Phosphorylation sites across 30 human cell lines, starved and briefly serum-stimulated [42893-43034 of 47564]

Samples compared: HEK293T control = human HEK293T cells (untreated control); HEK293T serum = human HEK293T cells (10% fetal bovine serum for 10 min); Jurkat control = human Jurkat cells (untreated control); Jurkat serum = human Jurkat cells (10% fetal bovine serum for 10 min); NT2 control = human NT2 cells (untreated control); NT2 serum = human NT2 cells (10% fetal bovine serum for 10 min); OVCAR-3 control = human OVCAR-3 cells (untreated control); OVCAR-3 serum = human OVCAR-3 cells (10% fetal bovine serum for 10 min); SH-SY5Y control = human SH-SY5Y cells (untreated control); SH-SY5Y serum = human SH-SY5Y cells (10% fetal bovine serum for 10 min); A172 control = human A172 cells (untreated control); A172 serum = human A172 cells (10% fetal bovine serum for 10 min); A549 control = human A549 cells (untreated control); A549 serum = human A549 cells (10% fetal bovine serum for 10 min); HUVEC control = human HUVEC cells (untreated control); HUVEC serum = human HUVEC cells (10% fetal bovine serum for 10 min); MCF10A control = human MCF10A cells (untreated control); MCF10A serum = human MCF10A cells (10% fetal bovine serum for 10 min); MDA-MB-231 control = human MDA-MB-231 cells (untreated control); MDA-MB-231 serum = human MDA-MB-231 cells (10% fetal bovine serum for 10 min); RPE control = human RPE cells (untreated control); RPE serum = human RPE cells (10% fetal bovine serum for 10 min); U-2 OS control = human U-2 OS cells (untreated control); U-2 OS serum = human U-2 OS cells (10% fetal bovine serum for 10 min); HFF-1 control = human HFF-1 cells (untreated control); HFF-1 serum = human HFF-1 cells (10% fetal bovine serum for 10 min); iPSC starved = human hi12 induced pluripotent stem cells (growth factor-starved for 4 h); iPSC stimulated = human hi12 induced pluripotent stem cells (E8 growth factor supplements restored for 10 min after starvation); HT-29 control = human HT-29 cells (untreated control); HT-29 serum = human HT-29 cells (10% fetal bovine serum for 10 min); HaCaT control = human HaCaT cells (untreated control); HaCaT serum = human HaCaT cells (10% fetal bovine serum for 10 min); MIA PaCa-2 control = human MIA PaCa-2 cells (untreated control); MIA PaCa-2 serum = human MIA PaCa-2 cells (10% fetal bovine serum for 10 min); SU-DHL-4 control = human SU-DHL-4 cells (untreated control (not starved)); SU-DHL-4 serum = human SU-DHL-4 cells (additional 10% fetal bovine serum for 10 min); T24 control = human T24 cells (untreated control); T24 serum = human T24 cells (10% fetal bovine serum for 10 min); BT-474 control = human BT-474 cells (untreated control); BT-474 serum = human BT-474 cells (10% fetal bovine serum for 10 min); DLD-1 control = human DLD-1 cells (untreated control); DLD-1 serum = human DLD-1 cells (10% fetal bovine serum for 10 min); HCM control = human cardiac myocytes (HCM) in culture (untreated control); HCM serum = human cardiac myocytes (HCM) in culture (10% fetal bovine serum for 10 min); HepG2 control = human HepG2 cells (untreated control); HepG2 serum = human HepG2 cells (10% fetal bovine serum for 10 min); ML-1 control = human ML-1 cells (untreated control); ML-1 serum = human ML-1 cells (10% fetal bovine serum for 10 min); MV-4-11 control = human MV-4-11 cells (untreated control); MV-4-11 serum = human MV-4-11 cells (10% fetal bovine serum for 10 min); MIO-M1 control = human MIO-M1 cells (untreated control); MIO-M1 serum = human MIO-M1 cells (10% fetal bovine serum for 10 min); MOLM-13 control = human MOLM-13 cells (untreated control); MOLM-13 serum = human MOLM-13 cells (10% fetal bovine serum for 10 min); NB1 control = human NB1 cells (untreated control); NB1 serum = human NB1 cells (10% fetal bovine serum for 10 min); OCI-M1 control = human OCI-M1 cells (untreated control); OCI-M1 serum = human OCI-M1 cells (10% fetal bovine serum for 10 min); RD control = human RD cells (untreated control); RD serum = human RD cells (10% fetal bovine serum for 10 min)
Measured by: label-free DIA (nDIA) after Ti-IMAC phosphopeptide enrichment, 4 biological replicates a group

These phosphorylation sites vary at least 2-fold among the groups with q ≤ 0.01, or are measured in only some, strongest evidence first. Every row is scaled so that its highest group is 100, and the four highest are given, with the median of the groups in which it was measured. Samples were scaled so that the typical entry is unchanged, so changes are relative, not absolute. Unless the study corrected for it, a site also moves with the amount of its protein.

NAV1 T357 Neuron navigator 1 [Q8NEY1] — NB1 control (100), RD serum (65), NB1 serum (41), HCM control (14), median of 6 (14)
SIPA1L2 S1520 Signal-induced proliferation-associated 1-like protein 2 [Q9P2F8] — MCF10A control (100), MCF10A serum (8)
CASP8AP2 S975 CASP8-associated protein 2 [Q9UKL3] — HEK293T serum (100), HEK293T control (8)
NBEA S1259 Neurobeachin [Q8NFP9] — Jurkat serum (100), Jurkat control (8), MIO-M1 serum (7), MIO-M1 control (4)
SPEN S635 Msx2-interacting protein [Q96T58] — SU-DHL-4 serum (100), iPSC stimulated (83), iPSC starved (77), U-2 OS control (58), median of 10 (43)
SLC39A14 S291 Metal cation symporter ZIP14 [Q15043] — iPSC starved (100), iPSC stimulated (73), DLD-1 control (37), DLD-1 serum (23), median of 6 (23)
SSH2 S1353 Protein phosphatase Slingshot homolog 2 [Q76I76] — iPSC starved (100), iPSC stimulated (6)
RAI14 Y662 Ankycorbin [Q9P0K7] — MIA PaCa-2 control (100), MIA PaCa-2 serum (35), BT-474 serum (9), BT-474 control (7)
KIF16B S1038 Kinesin-like protein KIF16B [Q96L93] — BT-474 serum (100), RD serum (72), BT-474 control (59), RD control (7)
FLNA S2048 Filamin-A [P21333] — A172 control (100), HFF-1 control (94), A172 serum (82), HFF-1 serum (54), median of 8 (44)
MICAL1 S272 [F-actin]-monooxygenase MICAL1 [Q8TDZ2] — HCM control (100), HCM serum (70), MV-4-11 serum (19), MV-4-11 control (19)
THOC1 S537 THO complex subunit 1 [Q96FV9] — SU-DHL-4 serum (100), SU-DHL-4 control (88), MIA PaCa-2 serum (61), MIA PaCa-2 control (29), median of 6 (29)
HIVEP1 T2680 Zinc finger protein 40 [P15822] — A172 control (100), A172 serum (89), MDA-MB-231 control (72), HUVEC control (48), median of 18 (25)
MTREX S160 Exosome RNA helicase MTR4 [P42285] — RD control (100), BT-474 control (74), MIO-M1 serum (73), SH-SY5Y control (63), median of 8 (54)
SLC29A4 T17 Equilibrative nucleoside transporter 4 [Q7RTT9] — A172 serum (100), U-2 OS serum (84), U-2 OS control (26), A172 control (14)
MYSM1 T112 Deubiquitinase MYSM1 [Q5VVJ2] — HEK293T serum (100), HEK293T control (86), MV-4-11 serum (51), A549 control (49), median of 10 (29)
SP140L T204 Nuclear body protein SP140-like protein [Q9H930] — T24 control (100), HT-29 serum (52), OCI-M1 serum (21), U-2 OS control (19), median of 12 (11)
MICALL2 T644 MICAL-like protein 2 [Q8IY33] — SH-SY5Y serum (100), SH-SY5Y control (11)
CASKIN2 S393 Caskin-2 [Q8WXE0] — Jurkat control (100), Jurkat serum (84), NB1 control (73), NB1 serum (59), median of 8 (39)
ATP2B4 S492 Plasma membrane calcium-transporting ATPase 4 [P23634] — NB1 serum (100), NB1 control (53), MCF10A control (18), MCF10A serum (10)
CDCA3 T177 Cell division cycle-associated protein 3 [Q99618] — MDA-MB-231 control (100), NT2 control (75), T24 serum (45), iPSC starved (45), median of 14 (28)
RUNX1 S67 Runt-related transcription factor 1 [Q01196] — OCI-M1 control (100), MOLM-13 control (99), MOLM-13 serum (65), OCI-M1 serum (6)
RASD1 S254 Dexamethasone-induced Ras-related protein 1 [Q9Y272] — HCM control (100), HCM serum (88), ML-1 control (40), ML-1 serum (20), median of 6 (20)
MYORG S44 Myogenesis-regulating glycosidase [Q6NSJ0] — DLD-1 control (100), HepG2 control (94), BT-474 control (68), DLD-1 serum (61), median of 10 (46)
NFATC4 S246 Nuclear factor of activated T-cells, cytoplasmic 4 [Q14934] — HFF-1 control (100), HFF-1 serum (5)
NFKB1 Y485 Nuclear factor NF-kappa-B p105 subunit [P19838] — HEK293T serum (100), HEK293T control (99), DLD-1 serum (65), DLD-1 control (4)
RAI1 Y276 Retinoic acid-induced protein 1 [Q7Z5J4] — T24 control (100), HaCaT control (35), HaCaT serum (27), HT-29 serum (15), median of 6 (15)
GGT7 T88 Glutathione hydrolase 7 [Q9UJ14] — OCI-M1 serum (100), OCI-M1 control (57), Jurkat serum (24), Jurkat control (7)
ARHGEF5 T816 Rho guanine nucleotide exchange factor 5 [Q12774] — MCF10A serum (100), OVCAR-3 serum (90), HT-29 serum (82), OVCAR-3 control (74), median of 12 (41)
MYBL2 T465 Myb-related protein B [P10244] — HEK293T control (100), HEK293T serum (6)
TFPT T165 TCF3 fusion partner [P0C1Z6] — OVCAR-3 control (100), OVCAR-3 serum (81), SH-SY5Y serum (68), OCI-M1 control (49), median of 10 (36)
PARD3 S225 Partitioning defective 3 homolog [Q8TEW0] — HFF-1 control (100), BT-474 control (99), SH-SY5Y control (78), SH-SY5Y serum (55), median of 10 (53)
KDM5D S883 Lysine-specific demethylase 5D [Q9BY66] — MIO-M1 control (100), MIO-M1 serum (10)
CLINT1 S459 Clathrin interactor 1 [Q14677] — MIA PaCa-2 serum (100), MIA PaCa-2 control (28), SU-DHL-4 serum (10), SU-DHL-4 control (6)
DDX20 T558 Probable ATP-dependent RNA helicase DDX20 [Q9UHI6] — OVCAR-3 control (100), OVCAR-3 serum (46), Jurkat control (10), Jurkat serum (9)
L3MBTL3 S678 Lethal(3)malignant brain tumor-like protein 3 [Q96JM7] — DLD-1 serum (100), HT-29 serum (97), HT-29 control (74), DLD-1 control (59), median of 12 (30)
GALK1 S205 Galactokinase [P51570] — MV-4-11 control (100), MV-4-11 serum (87), SU-DHL-4 serum (31), SU-DHL-4 control (19)
CASP8AP2 S1161 CASP8-associated protein 2 [Q9UKL3] — MOLM-13 control (100), SU-DHL-4 control (87), Jurkat control (84), MOLM-13 serum (83), median of 10 (71)
FAM83F S101 Protein FAM83F [Q8NEG4] — MCF10A control (100), MCF10A serum (7)
WAPL T318 Wings apart-like protein homolog [Q7Z5K2] — HEK293T serum (100), HEK293T control (6)
TCF20 S1303 Transcription factor 20 [Q9UGU0] — MV-4-11 control (100), MV-4-11 serum (39), RD serum (20), RD control (19), median of 6 (19)
ERC1 Y66 ELKS/Rab6-interacting/CAST family member 1 [Q8IUD2] — OVCAR-3 serum (100), NT2 control (70), OVCAR-3 control (68), NT2 serum (16), median of 6 (16)
MARK2 S592 Serine/threonine-protein kinase MARK2 [Q7KZI7] — OVCAR-3 control (100), NT2 serum (62), OVCAR-3 serum (51), HEK293T serum (27), median of 6 (27)
USP28 T70 Ubiquitin carboxyl-terminal hydrolase 28 [Q96RU2] — HT-29 serum (100), T24 serum (84), HT-29 control (73), MCF10A control (61), median of 8 (38)
PAICS Y22 Bifunctional phosphoribosylaminoimidazole carboxylase/phosphoribosylaminoimidazole succinocarboxamide synthetase [P22234] — MV-4-11 serum (100), MV-4-11 control (85), SU-DHL-4 serum (61), SU-DHL-4 control (52), median of 6 (52)
UGDH Y352 UDP-glucose 6-dehydrogenase [O60701] — HepG2 serum (100), HepG2 control (7)
MYO3B S1135 Myosin-IIIb [Q8WXR4] — OVCAR-3 control (100), OVCAR-3 serum (98), SU-DHL-4 control (14), SU-DHL-4 serum (11)
HERC1 S2705 Probable E3 ubiquitin-protein ligase HERC1 [Q15751] — HCM serum (100), BT-474 serum (64), iPSC starved (55), MV-4-11 control (44), median of 16 (19)
NAPRT S500 Nicotinate phosphoribosyltransferase [Q6XQN6] — OCI-M1 control (100), OCI-M1 serum (85), DLD-1 control (35), HT-29 control (25), median of 6 (25)
PPIA S21 Peptidyl-prolyl cis-trans isomerase A [P62937] — SU-DHL-4 serum (100), SU-DHL-4 control (66), MV-4-11 control (10), MV-4-11 serum (5)
IQGAP1 S932 Ras GTPase-activating-like protein IQGAP1 [P46940] — MIO-M1 control (100), T24 control (99), HCM serum (86), RPE serum (63), median of 12 (42)
MAP3K1 S232 Mitogen-activated protein kinase kinase kinase 1 [Q13233] — NB1 control (100), NB1 serum (80), SH-SY5Y serum (39), SH-SY5Y control (12)
SYNGAP1 S87 Ras/Rap GTPase-activating protein SynGAP [Q96PV0] — OCI-M1 control (100), OCI-M1 serum (7)
JAZF1 S89 Juxtaposed with another zinc finger protein 1 [Q86VZ6] — U-2 OS serum (100), U-2 OS control (6)
ZMYM4 S1030 Zinc finger MYM-type protein 4 [Q5VZL5] — MIA PaCa-2 serum (100), MIA PaCa-2 control (95), NT2 control (66), NT2 serum (6)
BRWD1 S786 Bromodomain and WD repeat-containing protein 1 [Q9NSI6] — HaCaT serum (100), ML-1 control (56), ML-1 serum (14), HaCaT control (7)
CMTM4 S183 CKLF-like MARVEL transmembrane domain-containing protein 4 [Q8IZR5] — OVCAR-3 control (100), OVCAR-3 serum (99), ML-1 serum (55), ML-1 control (25), median of 6 (25)
UBASH3A S372 Ubiquitin-associated and SH3 domain-containing protein A [P57075] — Jurkat control (100), Jurkat serum (98), OCI-M1 serum (34), OCI-M1 control (33)
MARF1 S946 Meiosis regulator and mRNA stability factor 1 [Q9Y4F3] — SU-DHL-4 serum (100), SU-DHL-4 control (7)
RGPD2 S808 RANBP2-like and GRIP domain-containing protein 2 [P0DJD1] — NT2 control (100), NT2 serum (7)
TJP2 S902 Tight junction protein 2 [Q9UDY2] — iPSC stimulated (100), iPSC starved (56), NT2 serum (15), NT2 control (6)
PDE4DIP T2343 Myomegalin [Q5VU43] — HaCaT serum (100), iPSC stimulated (65), SH-SY5Y serum (57), MDA-MB-231 serum (51), median of 14 (32)
HUWE1 S1298 E3 ubiquitin-protein ligase HUWE1 [Q7Z6Z7] — OVCAR-3 control (100), OVCAR-3 serum (55), SH-SY5Y serum (33), SU-DHL-4 serum (31), median of 8 (30)
ARAP2 S493 Arf-GAP with Rho-GAP domain, ANK repeat and PH domain-containing protein 2 [Q8WZ64] — U-2 OS control (100), U-2 OS serum (99), A172 serum (41), HT-29 control (32), median of 10 (18)
C2orf69 S44 Mitochondrial protein C2orf69 [Q8N8R5] — OVCAR-3 serum (100), OVCAR-3 control (72), RD control (65), T24 control (56), median of 12 (33)
NOL4 S248 Nucleolar protein 4 [O94818] — SH-SY5Y serum (100), SH-SY5Y control (76), NB1 control (21), NB1 serum (19)
MAP1B S1280 Microtubule-associated protein 1B [P46821] — NB1 control (100), NB1 serum (88), iPSC starved (83), MIO-M1 control (82), median of 12 (69)
MAP3K9 S641 Mitogen-activated protein kinase kinase kinase 9 [P80192] — MOLM-13 control (100), MOLM-13 serum (94), A172 serum (12), A172 control (11)
MAP7D2 S246 MAP7 domain-containing protein 2 [Q96T17] — HEK293T control (100), HEK293T serum (69), NT2 serum (57), NT2 control (39), median of 6 (39)
CHORDC1 T204 Cysteine and histidine-rich domain-containing protein 1 [Q9UHD1] — SU-DHL-4 serum (100), Jurkat control (12), NT2 serum (11), Jurkat serum (9), median of 6 (9)
C1orf198 S313 Uncharacterized protein C1orf198 [Q9H425] — MIO-M1 control (100), BT-474 control (98), BT-474 serum (45), MIO-M1 serum (5)
ARHGEF2 Y434 Rho guanine nucleotide exchange factor 2 [Q92974] — MOLM-13 serum (100), MOLM-13 control (88), MV-4-11 serum (79), Jurkat serum (49), median of 6 (49)
WASHC2A S1026 WASH complex subunit 2A [Q641Q2] — HEK293T control (100), HEK293T serum (9)
WDR73 S216 Integrator complex assembly factor WDR73 [Q6P4I2] — SH-SY5Y serum (100), HEK293T control (75), Jurkat serum (65), Jurkat control (65), median of 18 (26)
ABT1 S272 Activator of basal transcription 1 [Q9ULW3] — Jurkat serum (100), HepG2 serum (47), HepG2 control (33), OCI-M1 control (30), median of 12 (10)
ATXN1 Y87 Ataxin-1 [P54253] — HCM control (100), MV-4-11 control (94), HCM serum (85), RD control (72), median of 8 (53)
MTMR14 S529 Phosphatidylinositol-3,5-bisphosphate 3-phosphatase MTMR14 [Q8NCE2] — MIO-M1 serum (100), MV-4-11 control (42), RPE serum (41), MV-4-11 serum (39), median of 8 (25)
PALM2AKAP2 S394 PALM2-AKAP2 fusion protein [Q9Y2D5] — RD control (100), RD serum (54), NT2 control (19), NT2 serum (6)
TTBK1 S433 Tau-tubulin kinase 1 [Q5TCY1] — NB1 control (100), NB1 serum (74), SH-SY5Y control (51), SH-SY5Y serum (16)
REPS2 S260 RalBP1-associated Eps domain-containing protein 2 [Q8NFH8] — OVCAR-3 serum (100), OVCAR-3 control (62), BT-474 control (28), BT-474 serum (8)
GTF2IRD1 S760 General transcription factor II-I repeat domain-containing protein 1 [Q9UHL9] — HCM control (100), MIO-M1 control (75), HCM serum (51), BT-474 serum (38), median of 6 (38)
GATA3 Y133 Trans-acting T-cell-specific transcription factor GATA-3 [P23771] — SH-SY5Y serum (100), NB1 serum (98), SH-SY5Y control (94), NB1 control (53), median of 6 (53)
SPTBN2 S449 Spectrin beta chain, non-erythrocytic 2 [O15020] — NT2 control (100), HEK293T control (40), NT2 serum (39), HEK293T serum (23), median of 6 (23)
MTSS2 T298 Protein MTSS 2 [Q765P7] — HFF-1 serum (100), HFF-1 control (5)
POLR2C S264 DNA-directed RNA polymerase II subunit RPB3 [P19387] — HepG2 serum (100), HepG2 control (50), ML-1 serum (29), BT-474 control (17), median of 6 (17)
RARG S371 Retinoic acid receptor gamma [P13631] — MCF10A control (100), MCF10A serum (80), MIO-M1 serum (40), MIO-M1 control (11)
TTBK1 S483 Tau-tubulin kinase 1 [Q5TCY1] — NB1 serum (100), NB1 control (93), SH-SY5Y control (37), SH-SY5Y serum (34)
USP42 S1181 Ubiquitin carboxyl-terminal hydrolase 42 [Q9H9J4] — SU-DHL-4 serum (100), SU-DHL-4 control (79), SH-SY5Y control (63), SH-SY5Y serum (5)
ANKHD1 Y1661 Ankyrin repeat and KH domain-containing protein 1 [Q8IWZ3] — HCM serum (100), OVCAR-3 serum (71), RD serum (38), RD control (25), median of 6 (25)
TMEM108 S530 Transmembrane protein 108 [Q6UXF1] — NB1 control (100), NB1 serum (91), SH-SY5Y serum (31), SH-SY5Y control (15)
ARHGEF18 S335 Rho guanine nucleotide exchange factor 18 [Q6ZSZ5] — MV-4-11 control (100), MV-4-11 serum (76), MOLM-13 control (28), MOLM-13 serum (26)
RAB44 S799 Ras-related protein Rab-44 [Q7Z6P3] — MOLM-13 serum (100), MOLM-13 control (98), MV-4-11 control (25), MV-4-11 serum (22)
STK35 S497 Serine/threonine-protein kinase 35 [Q8TDR2] — HepG2 serum (100), HepG2 control (81), MCF10A control (76), BT-474 serum (35), median of 10 (22)
SLAIN2 S540 SLAIN motif-containing protein 2 [Q9P270] — MIO-M1 control (100), MIO-M1 serum (55), U-2 OS control (21), BT-474 serum (21), median of 8 (19)
TAGAP S479 T-cell activation Rho GTPase-activating protein [Q8N103] — OCI-M1 serum (100), SU-DHL-4 serum (66), SU-DHL-4 control (59), MOLM-13 control (47), median of 6 (47)
AGK S350 Acylglycerol kinase, mitochondrial [Q53H12] — MIO-M1 control (100), MIO-M1 serum (85), ML-1 control (64), OVCAR-3 control (55), median of 12 (38)
CYP1B1 S122 Cytochrome P450 1B1 [Q16678] — HCM serum (100), HCM control (51), MOLM-13 serum (16), MOLM-13 control (9)
FAM13A S652 Protein FAM13A [O94988] — OVCAR-3 serum (100), OVCAR-3 control (6)
ANK3 Y533 Ankyrin-3 [Q12955] — HCM control (100), HCM serum (64), BT-474 control (39), BT-474 serum (38), median of 8 (30)
TOPBP1 S860 DNA topoisomerase 2-binding protein 1 [Q92547] — MOLM-13 serum (100), SU-DHL-4 control (60), SU-DHL-4 serum (56), MOLM-13 control (56), median of 6 (56)
INTU Y459 Protein inturned [Q9ULD6] — RPE serum (100), RPE control (13), MV-4-11 serum (10), MV-4-11 control (6)
SSH2 S690 Protein phosphatase Slingshot homolog 2 [Q76I76] — HUVEC serum (100), OVCAR-3 control (98), HUVEC control (95), OVCAR-3 serum (55), median of 10 (41)
AAK1 S642 AP2-associated protein kinase 1 [Q2M2I8] — OVCAR-3 control (100), HFF-1 serum (17), A172 control (13), A172 serum (13), median of 8 (7)
ESRP2 T566 Epithelial splicing regulatory protein 2 [Q9H6T0] — HepG2 control (100), HepG2 serum (89), iPSC starved (58), iPSC stimulated (38), median of 8 (26)
SEC23IP S742 SEC23-interacting protein [Q9Y6Y8] — iPSC starved (100), OVCAR-3 serum (52), iPSC stimulated (31), SH-SY5Y serum (19), median of 8 (11)
E2F2 T120 Transcription factor E2F2 [Q14209] — U-2 OS serum (100), U-2 OS control (5)
NARS1 S9 Asparagine--tRNA ligase, cytoplasmic [O43776] — MIA PaCa-2 serum (100), MCF10A control (91), MCF10A serum (15), MOLM-13 control (11), median of 6 (11)
PCDH11X T954 Protocadherin-11 X-linked [Q9BZA7] — NT2 control (100), NT2 serum (100), BT-474 control (40), BT-474 serum (37), median of 6 (37)
JADE1 S13 Protein Jade-1 [Q6IE81] — Jurkat serum (100), NB1 control (75), NB1 serum (49), Jurkat control (7)
LAPTM4A Y215 Lysosomal-associated transmembrane protein 4A [Q15012] — HCM control (100), HCM serum (74), NB1 control (40), NB1 serum (25)
STK4 Y398 Serine/threonine-protein kinase 4 [Q13043] — SU-DHL-4 serum (100), SU-DHL-4 control (76), MV-4-11 serum (27), MV-4-11 control (26), median of 6 (26)
EEPD1 T207 Endonuclease/exonuclease/phosphatase family domain-containing protein 1 [Q7L9B9] — SU-DHL-4 control (100), SU-DHL-4 serum (70), MIO-M1 control (29), MIO-M1 serum (7)
USP24 S1299 Ubiquitin carboxyl-terminal hydrolase 24 [Q9UPU5] — HT-29 control (100), HEK293T control (65), T24 serum (54), OVCAR-3 serum (52), median of 10 (42)
STX18 S283 Syntaxin-18 [Q9P2W9] — MDA-MB-231 serum (100), HEK293T serum (75), Jurkat serum (60), MIA PaCa-2 control (49), median of 18 (18)
USP31 S51 Ubiquitin carboxyl-terminal hydrolase 31 [Q70CQ4] — MCF10A control (100), MCF10A serum (64), T24 control (60), T24 serum (10)
DAB2IP S874 Disabled homolog 2-interacting protein [Q5VWQ8] — HepG2 serum (100), HepG2 control (9)
PIK3AP1 S772 Phosphoinositide 3-kinase adapter protein 1 [Q6ZUJ8] — MV-4-11 control (100), MV-4-11 serum (8)
BCAS3 T508 BCAS3 microtubule associated cell migration factor [Q9H6U6] — HFF-1 control (100), HFF-1 serum (8)
KIDINS220 S1574 Kinase D-interacting substrate of 220 kDa [Q9ULH0] — NB1 control (100), NB1 serum (6)
TAF6 S602 Transcription initiation factor TFIID subunit 6 [P49848] — iPSC starved (100), iPSC stimulated (7)
GAK S1130 Cyclin-G-associated kinase [O14976] — MV-4-11 control (100), A172 control (75), MV-4-11 serum (73), HCM control (70), median of 14 (32)
TWF2 T174 Twinfilin-2 [Q6IBS0] — HCM control (100), HFF-1 control (77), HCM serum (72), MV-4-11 serum (68), median of 22 (28)
NXF3 S62 Nuclear RNA export factor 3 [Q9H4D5] — OCI-M1 serum (100), OCI-M1 control (92), MOLM-13 serum (31), MV-4-11 serum (25), median of 6 (25)
FOCAD S2 Focadhesin [Q5VW36] — Jurkat control (100), SU-DHL-4 control (94), SU-DHL-4 serum (92), Jurkat serum (18)
IFNAR2 S429 Interferon alpha/beta receptor 2 [P48551] — MV-4-11 control (100), MOLM-13 control (100), MIA PaCa-2 control (67), MIO-M1 control (53), median of 8 (49)
SNAP29 S63 Synaptosomal-associated protein 29 [O95721] — ML-1 serum (100), ML-1 control (65), OVCAR-3 control (42), RD control (42), median of 18 (29)
AP1G1 T427 AP-1 complex subunit gamma-1 [O43747] — A172 control (100), A172 serum (72), MIA PaCa-2 serum (54), MIA PaCa-2 control (8)
EOMES S42 Eomesodermin homolog [O95936] — Jurkat control (100), Jurkat serum (72), MIA PaCa-2 control (21), MIA PaCa-2 serum (9)
GSTP1 S28 Glutathione S-transferase P [P09211] — MCF10A serum (100), MCF10A control (60), SU-DHL-4 serum (20), SU-DHL-4 control (10)
SYNPO S787 Synaptopodin [Q8N3V7] — HUVEC control (100), HUVEC serum (59), ML-1 control (11), ML-1 serum (9)
RPL9 S94 Large ribosomal subunit protein uL6 [P32969] — SU-DHL-4 control (100), SU-DHL-4 serum (82), MOLM-13 serum (34), MOLM-13 control (8)
MCM7 S544 DNA replication licensing factor MCM7 [P33993] — MOLM-13 control (100), MOLM-13 serum (64), OCI-M1 control (17), OCI-M1 serum (9)
PRDM16 S475 Histone-lysine N-methyltransferase PRDM16 [Q9HAZ2] — ML-1 serum (100), ML-1 control (8)
POLR2A S1920 and/or S1934 DNA-directed RNA polymerase II subunit RPB1 [P24928] — HEK293T control (100), HEK293T serum (86), HepG2 serum (81), MIA PaCa-2 serum (78), median of 60 (57)
CHMP2B S187 Charged multivesicular body protein 2b [Q9UQN3] — T24 serum (100), OVCAR-3 serum (75), NT2 serum (35), NT2 control (34), median of 6 (34)
LCP1 Y417 Plastin-2 [P13796] — SU-DHL-4 serum (100), SU-DHL-4 control (46), MOLM-13 serum (28), MOLM-13 control (7)
RIMS1 S81 Regulating synaptic membrane exocytosis protein 1 [Q86UR5] — T24 serum (100), T24 control (72), OVCAR-3 control (17), OVCAR-3 serum (10)
FKBP15 S1061 FK506-binding protein 15 [Q5T1M5] — MIO-M1 control (100), Jurkat serum (59), Jurkat control (43), RPE control (32), median of 6 (32)
DISP2 S1205 Protein dispatched homolog 2 [A7MBM2] — ML-1 serum (100), U-2 OS serum (49), ML-1 control (12), U-2 OS control (6)
MAD1L1 S490 Mitotic spindle assembly checkpoint protein MAD1 [Q9Y6D9] — MIO-M1 control (100), MIO-M1 serum (51), T24 control (47), T24 serum (32), median of 10 (29)
KIAA1549L S1479 UPF0606 protein KIAA1549L [Q6ZVL6] — HUVEC control (100), RPE serum (96), RPE control (59), OVCAR-3 serum (56), median of 8 (46)
RBM15B Y510 Putative RNA-binding protein 15B [Q8NDT2] — MCF10A control (100), NT2 serum (82), HepG2 serum (82), HEK293T serum (78), median of 18 (27)